# Foreskin metabolites in young boys with mild or severe hypospadias and in circumcision controls

Foreskin was collected from boys aged 5 to 28 months, either during surgical repair of hypospadias or during elective circumcision, and metabolites were measured by gas chromatography–mass spectrometry. Hypospadias is a congenital malformation in which the urethral opening lies on the underside of the penis instead of at the tip. Type I is the mild, distal form, and Types II and III are progressively more severe, with the opening lying further back along the shaft.

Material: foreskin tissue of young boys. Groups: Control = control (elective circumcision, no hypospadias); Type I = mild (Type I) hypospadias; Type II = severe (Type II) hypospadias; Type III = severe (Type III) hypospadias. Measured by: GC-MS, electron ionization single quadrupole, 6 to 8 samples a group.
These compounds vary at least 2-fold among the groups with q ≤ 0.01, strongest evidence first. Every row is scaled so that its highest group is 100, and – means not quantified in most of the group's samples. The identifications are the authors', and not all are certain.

- Methionine | Control = 100, Type I = 100, Type II = 52, Type III = 34
- Isoleucine | Control = 83, Type I = 100, Type II = 61, Type III = 35
- Leucine | Control = 84, Type I = 100, Type II = 59, Type III = 37
- Phenylalanine | Control = 80, Type I = 100, Type II = 64, Type III = 40
- Aspartic acid | Control = 91, Type I = 100, Type II = 65, Type III = 43

Methionine, isoleucine, leucine, phenylalanine and aspartic acid peak in control or Type I tissue, fall in Type II, and fall further in Type III, to roughly a third to two-fifths of their peak. This severity-graded drop in free amino acids is the main pattern. Control tissue came from a different operation than the hypospadias samples, and the boys varied in age, so differences in tissue handling or development may contribute.